== Cardiac lipid species in male FVB/N mice after swim training or transverse aortic constriction ==

Heart ventricles were taken from adult male FVB/N mice after four weeks of twice-daily swim training, which causes physiological cardiac hypertrophy, or four weeks after transverse aortic constriction. This surgery narrows the aorta and imposes pressure overload that drives pathological hypertrophy. Constriction was made around a 25 G needle (moderate) or a narrower 27 G needle (severe). Each intervention has its own control: unexercised mice for swimming, and sham-operated mice for constriction.

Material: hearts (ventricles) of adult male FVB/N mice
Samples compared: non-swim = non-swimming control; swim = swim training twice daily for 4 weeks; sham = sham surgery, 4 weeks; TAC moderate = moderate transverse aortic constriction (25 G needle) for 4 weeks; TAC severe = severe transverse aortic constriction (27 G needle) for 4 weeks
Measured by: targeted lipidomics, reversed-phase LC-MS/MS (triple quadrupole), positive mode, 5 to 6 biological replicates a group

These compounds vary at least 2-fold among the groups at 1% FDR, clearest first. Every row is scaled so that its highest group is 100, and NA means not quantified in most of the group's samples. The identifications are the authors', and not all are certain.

TG 18:1_18:1_22:6 | non-swim = 79, swim = 49, sham = 100, TAC moderate = 66, TAC severe = 29
TG 18:1_18:1_20:4 | non-swim = 100, swim = 60, sham = 93, TAC moderate = 78, TAC severe = 35
TG 18:2_18:2_20:4 | non-swim = 100, swim = 58, sham = 65, TAC moderate = 65, TAC severe = 29
TG 18:1_18:2_18:2 | non-swim = 100, swim = 65, sham = 84, TAC moderate = 72, TAC severe = 40
PC O-36:0 | non-swim = 65, swim = 100, sham = 51, TAC moderate = 71, TAC severe = 43
TG 18:2_18:2_18:2 | non-swim = 100, swim = 67, sham = 81, TAC moderate = 77, TAC severe = 41
LPC O-22:1 | non-swim = 42, swim = 100, sham = 46, TAC moderate = 52, TAC severe = 41
TG 18:1_18:1_18:2 | non-swim = 100, swim = 62, sham = 81, TAC moderate = 68, TAC severe = 41
PI 34:0 | non-swim = 61, swim = 100, sham = 68, TAC moderate = 57, TAC severe = 44
CE 20:4 | non-swim = 100, swim = 47, sham = 54, TAC moderate = 68, TAC severe = 80
TG 18:0_18:2_18:2 | non-swim = 100, swim = 71, sham = 74, TAC moderate = 81, TAC severe = 48
TG 16:0_18:2_18:2 | non-swim = 100, swim = 76, sham = 73, TAC moderate = 83, TAC severe = 50

Most of the differing species are triglycerides, and every one of them is lowest in hearts with severe constriction. Several triglycerides, such as TG 18:1_18:1_20:4, peak in unexercised control hearts. A few ether and phosphatidylinositol species, including PC O-36:0, LPC O-22:1 and PI 34:0, are highest in swim-trained hearts.